Cytoplasmic and nuclear proteome of human BEAS-2B bronchial epithelial cells with and without urban particulate matter exposure (rows 1–178 of 2140)

BEAS-2B is an immortalized human bronchial epithelial cell line often used to model how the airway lining responds to inhaled pollutants. The cells were exposed for 24 h to 125 µg/mL of a standard urban particulate matter reference material (NIST SRM 1648a), or to growth medium alone. They were then split into cytoplasmic and nuclear extracts with a commercial detergent-based kit. The study asked whether stress moves the RNA-modifying enzyme PUS7 from the nucleus to the cytoplasm and whether this reshapes the proteome; urban particles carry metals and organic compounds that cause oxidative stress.

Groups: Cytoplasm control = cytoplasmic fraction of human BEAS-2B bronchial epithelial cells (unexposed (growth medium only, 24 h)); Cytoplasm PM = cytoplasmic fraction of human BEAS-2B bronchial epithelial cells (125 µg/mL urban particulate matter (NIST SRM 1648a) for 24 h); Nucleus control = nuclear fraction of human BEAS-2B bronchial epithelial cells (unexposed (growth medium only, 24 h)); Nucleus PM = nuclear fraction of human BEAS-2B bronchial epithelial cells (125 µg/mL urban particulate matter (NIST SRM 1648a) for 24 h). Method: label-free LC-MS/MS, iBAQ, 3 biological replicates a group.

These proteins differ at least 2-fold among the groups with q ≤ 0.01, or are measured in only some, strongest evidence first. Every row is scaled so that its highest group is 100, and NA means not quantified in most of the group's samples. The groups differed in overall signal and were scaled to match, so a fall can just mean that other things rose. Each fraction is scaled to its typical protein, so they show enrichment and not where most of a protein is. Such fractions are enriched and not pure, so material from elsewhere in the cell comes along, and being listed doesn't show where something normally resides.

| gene | name | Cytoplasm control | Cytoplasm PM | Nucleus control | Nucleus PM |
| --- | --- | --- | --- | --- | --- |
| GTF2I | General transcription factor II-I | NA | <1 | 100 | 91 |
| DEK | Protein DEK | <1 | <1 | 100 | 66 |
| LMNA | Prelamin-A/C | <1 | <1 | 100 | 92 |
| NONO | Non-POU domain-containing octamer-binding protein | <1 | <1 | 89 | 100 |
| SFPQ | Splicing factor, proline- and glutamine-rich | <1 | <1 | 100 | 99 |
| RAD21 | Double-strand-break repair protein rad21 homolog | <1 | <1 | 100 | 96 |
| PARP1 | Poly [ADP-ribose] polymerase 1 | <1 | <1 | 93 | 100 |
| RBM25 | RNA-binding protein 25 | NA | <1 | 100 | 87 |
| ADAR | Double-stranded RNA-specific adenosine deaminase | <1 | NA | 60 | 100 |
| HP1BP3 | Heterochromatin protein 1-binding protein 3 | <1 | 1 | 100 | 87 |
| RB1 | Retinoblastoma-associated protein | 4 | <1 | 93 | 100 |
| ZC3H11A | Zinc finger CCCH domain-containing protein 11A | <1 | <1 | 66 | 100 |
| DNMT1 | DNA (cytosine-5)-methyltransferase 1 | <1 | <1 | 100 | 77 |
| RAD50 | DNA repair protein RAD50 | <1 | <1 | 94 | 100 |
| WDR36 | WD repeat-containing protein 36 | NA | <1 | 89 | 100 |
| HNRNPL | Heterogeneous nuclear ribonucleoprotein L | <1 | <1 | 68 | 100 |
| LMNB1 | Lamin-B1 | <1 | <1 | 100 | 93 |
| TCERG1 | Transcription elongation regulator 1 | NA | <1 | 100 | 96 |
| ANLN | Anillin | 1 | <1 | 100 | 80 |
| HNRNPM | Heterogeneous nuclear ribonucleoprotein M | <1 | <1 | 71 | 100 |
| NUMA1 | Nuclear mitotic apparatus protein 1 | NA | <1 | 100 | 93 |
| CPSF6 | Cleavage and polyadenylation specificity factor subunit 6 | <1 | <1 | 100 | 91 |
| RANBP2 | E3 SUMO-protein ligase RanBP2 | <1 | <1 | 100 | 81 |
| KIFC1 | Kinesin-like protein KIFC1 | <1 | 3 | 100 | 63 |
| H1-2 | Histone H1.2 | <1 | 4 | 81 | 100 |
| NCOR2 | Nuclear receptor corepressor 2 | <1 | NA | 100 | 54 |
| TMPO | Lamina-associated polypeptide 2, isoform alpha | 1 | <1 | 100 | 80 |
| H1-5 | Histone H1.5 | <1 | 3 | 81 | 100 |
| MRE11 | Double-strand break repair protein MRE11 | <1 | <1 | 86 | 100 |
| SMC3 | Structural maintenance of chromosomes protein 3 | <1 | <1 | 100 | 97 |
| MATR3 | Matrin-3 | 1 | 1 | 81 | 100 |
| IFI16 | Gamma-interferon-inducible protein 16 | NA | <1 | 97 | 100 |
| WTAP | Pre-mRNA-splicing regulator WTAP | <1 | NA | 90 | 100 |
| NOP2 | 28S rRNA (cytosine(4447)-C(5))-methyltransferase | <1 | <1 | 51 | 100 |
| DLGAP5 | Disks large-associated protein 5 | <1 | NA | 100 | 82 |
| HNRNPA1/HNRNPA1L2 | Heterogeneous nuclear ribonucleoprotein A1 | 1 | 2 | 72 | 100 |
| KHDRBS1 | KH domain-containing, RNA-binding, signal transduction-associated protein 1 | <1 | <1 | 98 | 100 |
| SIN3A | Paired amphipathic helix protein Sin3a | <1 | <1 | 100 | 85 |
| TP53BP1 | TP53-binding protein 1 | NA | <1 | 88 | 100 |
| DDX24 | ATP-dependent RNA helicase DDX24 | <1 | 3 | 100 | 86 |
| PSIP1 | PC4 and SFRS1-interacting protein | 1 | <1 | 100 | 86 |
| HCFC1 | Host cell factor 1 | NA | <1 | 100 | 99 |
| DDX42 | ATP-dependent RNA helicase DDX42 | 2 | <1 | 93 | 100 |
| DDX17 | Probable ATP-dependent RNA helicase DDX17 | 1 | 1 | 100 | 92 |
| PDS5A | Sister chromatid cohesion protein PDS5 homolog A | <1 | <1 | 100 | 100 |
| BRD4 | Bromodomain-containing protein 4 | NA | <1 | 100 | 61 |
| HNRNPA0 | Heterogeneous nuclear ribonucleoprotein A0 | <1 | 3 | 77 | 100 |
| SEPTIN11 | Septin-11 | 2 | 1 | 78 | 100 |
| SNRNP70 | U1 small nuclear ribonucleoprotein 70 kDa | 1 | 2 | 94 | 100 |
| CORO1B | Coronin-1B | 1 | 2 | 78 | 100 |
| DDX23 | Probable ATP-dependent RNA helicase DDX23 | <1 | <1 | 100 | 76 |
| DDX21 | Nucleolar RNA helicase 2 | <1 | <1 | 77 | 100 |
| SEPTIN10 | Septin-10 | 3 | 2 | 91 | 100 |
| RFC1 | Replication factor C subunit 1 | NA | <1 | 100 | 70 |
| RNF40 | E3 ubiquitin-protein ligase BRE1B | 1 | 1 | 100 | 84 |
| TCOF1 | Treacle protein | <1 | <1 | 100 | 75 |
| CPSF7 | Cleavage and polyadenylation specificity factor subunit 7 | NA | <1 | 100 | 83 |
| KIF20A | Kinesin-like protein KIF20A | <1 | NA | 100 | 41 |
| AQR | RNA helicase aquarius | <1 | <1 | 100 | 97 |
| TARDBP | TAR DNA-binding protein 43 | 2 | 2 | 100 | 98 |
| PDS5B | Sister chromatid cohesion protein PDS5 homolog B | <1 | <1 | 99 | 100 |
| CORO1A | Coronin-1A | <1 | 1 | 100 | 92 |
| NOLC1 | Nucleolar and coiled-body phosphoprotein 1 | 1 | 2 | 80 | 100 |
| SEPTIN8 | Septin-8 | 1 | NA | 100 | 100 |
| TAF6 | Transcription initiation factor TFIID subunit 6 | 1 | NA | 100 | 87 |
| ACIN1 | Apoptotic chromatin condensation inducer in the nucleus | <1 | 1 | 81 | 100 |
| SEPTIN9 | Septin-9 | 3 | 3 | 85 | 100 |
| HNRNPA3 | Heterogeneous nuclear ribonucleoprotein A3 | 2 | 2 | 62 | 100 |
| TPR | Nucleoprotein TPR | 3 | 8 | 100 | 56 |
| RBBP4 | Histone-binding protein RBBP4 | 5 | 3 | 100 | 99 |
| SMARCC2 | SWI/SNF complex subunit SMARCC2 | NA | 1 | 100 | 90 |
| NAT10 | RNA cytidine acetyltransferase | 1 | 3 | 100 | 89 |
| U2SURP | U2 snRNP-associated SURP motif-containing protein | 1 | 2 | 82 | 100 |
| PPL | Periplakin | 5 | 2 | 100 | 40 |
| EPS8 | Epidermal growth factor receptor kinase substrate 8 | 2 | 1 | 90 | 100 |
| LMNB2 | Lamin-B2 | <1 | 4 | 100 | 68 |
| INTS3 | Integrator complex subunit 3 | 1 | 2 | 100 | 91 |
| CDKN2AIP | CDKN2A-interacting protein | 1 | NA | 100 | 82 |
| HNRNPDL | Heterogeneous nuclear ribonucleoprotein D-like | 1 | 4 | 50 | 100 |
| RBM10 | RNA-binding protein 10 | 2 | 1 | 93 | 100 |
| SEPTIN2 | Septin-2 | 4 | 3 | 76 | 100 |
| FAM98B | Protein FAM98B | 2 | 6 | 86 | 100 |
| SPTBN1 | Spectrin beta chain, non-erythrocytic 1 | 4 | 3 | 88 | 100 |
| GTF3C4 | General transcription factor 3C polypeptide 4 | <1 | <1 | 100 | 76 |
| MORF4L1 | Mortality factor 4-like protein 1 | 2 | NA | 100 | 65 |
| HNRNPC | Heterogeneous nuclear ribonucleoproteins C1/C2 | 2 | 2 | 24 | 100 |
| ACTL6A | Actin-like protein 6A | 3 | 5 | 96 | 100 |
| CCNK | Cyclin-K | 1 | 2 | 100 | 72 |
| RBMX | RNA-binding motif protein, X chromosome | <1 | 3 | 19 | 100 |
| HNRNPA2B1 | Heterogeneous nuclear ribonucleoproteins A2/B1 | 2 | 3 | 54 | 100 |
| ORC3 | Origin recognition complex subunit 3 | 1 | NA | 99 | 100 |
| ME1 | NADP-dependent malic enzyme | 86 | 100 | 2 | 3 |
| SEPTIN7 | Septin-7 | 4 | 3 | 96 | 100 |
| UBR4 | E3 ubiquitin-protein ligase UBR4 | 79 | 100 | 2 | 2 |
| EXOSC10 | Exosome complex component 10 | 2 | 1 | 100 | 86 |
| PDLIM7 | PDZ and LIM domain protein 7 | 2 | 2 | 100 | 86 |
| SYMPK | Symplekin | NA | 1 | 83 | 100 |
| RBM27 | RNA-binding protein 27 | 2 | 3 | 100 | 68 |
| SPTAN1 | Spectrin alpha chain, non-erythrocytic 1 | 5 | 3 | 88 | 100 |
| MYBBP1A | Myb-binding protein 1A | NA | <1 | 97 | 100 |
| LIMA1 | LIM domain and actin-binding protein 1 | 2 | 2 | 78 | 100 |
| CDC5L | Cell division cycle 5-like protein | 1 | <1 | 97 | 100 |
| DHX9 | ATP-dependent RNA helicase A | 2 | 3 | 81 | 100 |
| MDN1 | Midasin | <1 | NA | 88 | 100 |
| CRNKL1 | Crooked neck-like protein 1 | <1 | 2 | 100 | 88 |
| CPSF3 | Cleavage and polyadenylation specificity factor subunit 3 | 2 | 1 | 77 | 100 |
| SMC1A | Structural maintenance of chromosomes protein 1A | 3 | 2 | 93 | 100 |
| HDAC6 | Protein deacetylase HDAC6 | <1 | <1 | 38 | 100 |
| NOP56 | Nucleolar protein 56 | 2 | 2 | 100 | 87 |
| U2AF1 | Splicing factor U2AF 35 kDa subunit | 2 | 3 | 100 | 65 |
| U2AF2 | Splicing factor U2AF 65 kDa subunit | 2 | 3 | 100 | 84 |
| RBM17 | Splicing factor 45 | 3 | 1 | 80 | 100 |
| DKC1 | H/ACA ribonucleoprotein complex subunit DKC1 | 3 | 3 | 100 | 86 |
| RNF20 | E3 ubiquitin-protein ligase BRE1A | 1 | 2 | 100 | 91 |
| CPSF1 | Cleavage and polyadenylation specificity factor subunit 1 | 1 | NA | 85 | 100 |
| IK | Protein Red | 2 | 2 | 72 | 100 |
| HNRNPR | Heterogeneous nuclear ribonucleoprotein R | 4 | 4 | 86 | 100 |
| CORO1C | Coronin-1C | 3 | 2 | 89 | 100 |
| LUC7L3 | Luc7-like protein 3 | 4 | 3 | 100 | 77 |
| SART1 | U4/U6.U5 tri-snRNP-associated protein 1 | 2 | 4 | 100 | 87 |
| DDX47 | Probable ATP-dependent RNA helicase DDX47 | 1 | 7 | 79 | 100 |
| NAMPT | Nicotinamide phosphoribosyltransferase | 78 | 100 | 3 | 14 |
| SLC12A2 | Solute carrier family 12 member 2 | 100 | 70 | NA | 1 |
| KIF4A | Chromosome-associated kinesin KIF4A | NA | 1 | 100 | 82 |
| DAZAP1 | DAZ-associated protein 1 | 2 | 6 | 98 | 100 |
| ASH2L | Set1/Ash2 histone methyltransferase complex subunit ASH2 | NA | 2 | 93 | 100 |
| RALY | RNA-binding protein Raly | 1 | <1 | 27 | 100 |
| PRPF6 | Pre-mRNA-processing factor 6 | 2 | 4 | 100 | 96 |
| PPP1R12C | Protein phosphatase 1 regulatory subunit 12C | NA | <1 | 100 | 80 |
| ANXA7 | Annexin A7 | 96 | 100 | 3 | 4 |
| DDX5 | Probable ATP-dependent RNA helicase DDX5 | 4 | 5 | 100 | 98 |
| SF3B1 | Splicing factor 3B subunit 1 | 3 | 5 | 80 | 100 |
| TRIP12 | E3 ubiquitin-protein ligase TRIP12 | 2 | 7 | 100 | 87 |
| SMAD4 | Mothers against decapentaplegic homolog 4 | 2 | 2 | 99 | 100 |
| WDR82 | WD repeat-containing protein 82 | 3 | 2 | 100 | 84 |
| EXOSC9 | Exosome complex component RRP45 | NA | 3 | 79 | 100 |
| HDAC2 | Histone deacetylase 2 | 4 | 3 | 100 | 94 |
| NUP98 | Nuclear pore complex protein Nup98-Nup96 | <1 | NA | 100 | 63 |
| HNRNPK | Heterogeneous nuclear ribonucleoprotein K | 5 | 7 | 100 | 96 |
| ADSS2 | Adenylosuccinate synthetase isozyme 2 | 90 | 100 | 2 | 7 |
| MTREX | Exosome RNA helicase MTR4 | 3 | 7 | 97 | 100 |
| CBR1 | Carbonyl reductase [NADPH] 1 | 89 | 100 | 2 | 2 |
| NOP58 | Nucleolar protein 58 | 7 | 4 | 100 | 100 |
| RIOX2 | Ribosomal oxygenase 2 | NA | 3 | 80 | 100 |
| USP39 | Ubiquitin carboxyl-terminal hydrolase 39 | 3 | 5 | 100 | 90 |
| SNRNP40 | U5 small nuclear ribonucleoprotein 40 kDa protein | NA | 2 | 95 | 100 |
| MPRIP | Myosin phosphatase Rho-interacting protein | 4 | 1 | 97 | 100 |
| NOC4L | Nucleolar complex protein 4 homolog | 2 | NA | 100 | 67 |
| HNRNPUL2 | Heterogeneous nuclear ribonucleoprotein U-like protein 2 | 2 | 4 | 30 | 100 |
| FUBP1 | Far upstream element-binding protein 1 | 2 | 6 | 70 | 100 |
| TRA2B | Transformer-2 protein homolog beta | 3 | 4 | 46 | 100 |
| SNRNP200 | U5 small nuclear ribonucleoprotein 200 kDa helicase | 5 | 6 | 95 | 100 |
| TBCD | Tubulin-specific chaperone D | 99 | 100 | 2 | 5 |
| SF3A1 | Splicing factor 3A subunit 1 | 5 | 7 | 90 | 100 |
| NCAPD3 | Condensin-2 complex subunit D3 | 2 | 2 | 100 | 79 |
| HNRNPAB | Heterogeneous nuclear ribonucleoprotein A/B | 3 | 5 | 50 | 100 |
| ALDH18A1 | Delta-1-pyrroline-5-carboxylate synthase | 4 | 7 | 88 | 100 |
| PARK7 | Parkinson disease protein 7 | 62 | 100 | 1 | 1 |
| PES1 | Pescadillo homolog | NA | 2 | 100 | 45 |
| HNRNPH2 | Heterogeneous nuclear ribonucleoprotein H2 | NA | 1 | 60 | 100 |
| NME1 | Nucleoside diphosphate kinase A | 80 | 100 | 3 | 3 |
| PRPF3 | U4/U6 small nuclear ribonucleoprotein Prp3 | 3 | 2 | 100 | 94 |
| API5 | Apoptosis inhibitor 5 | 5 | 5 | 95 | 100 |
| DDX39B | Spliceosome RNA helicase DDX39B | 4 | 6 | 79 | 100 |
| EXOSC8 | Exosome complex component RRP43 | 3 | 4 | 75 | 100 |
| DDX39A | ATP-dependent RNA helicase DDX39A | 2 | 6 | 50 | 100 |
| EXOSC7 | Exosome complex component RRP42 | 3 | NA | 100 | 85 |
| HPRT1 | Hypoxanthine-guanine phosphoribosyltransferase | 90 | 100 | 3 | NA |
| CYP1B1 | Cytochrome P450 1B1 | 2 | 100 | 2 | 94 |
| ILF2 | Interleukin enhancer-binding factor 2 | 6 | 7 | 75 | 100 |
| CALD1 | Caldesmon | 2 | 2 | 99 | 100 |
| EMG1 | Ribosomal RNA small subunit methyltransferase NEP1 | 2 | 4 | 65 | 100 |
| PRPF8 | Pre-mRNA-processing-splicing factor 8 | 4 | 6 | 93 | 100 |
| RAI14 | Ankycorbin | 2 | NA | 85 | 100 |
| SMU1 | WD40 repeat-containing protein SMU1 | 2 | 5 | 69 | 100 |
| ADD1 | Alpha-adducin | 17 | 4 | 100 | 73 |
| PRKDC | DNA-dependent protein kinase catalytic subunit | 7 | 7 | 100 | 99 |
| DDX27 | Probable ATP-dependent RNA helicase DDX27 | 1 | 2 | 100 | 68 |

Chromatin and nuclear-matrix proteins such as lamins A/C and B1, DEK, GTF2I, the cohesin subunits RAD21 and SMC3, PARP1 and the MRE11–RAD50 repair complex sit almost entirely in the nuclear extracts. Secretory-pathway and cytoskeletal proteins such as SAR1B, RAB11, TM9SF2 and gelsolin are highest in the cytoplasmic extracts. The cytoplasmic extract from this kit also holds membrane organelles, and the split between the two fractions is not perfectly clean.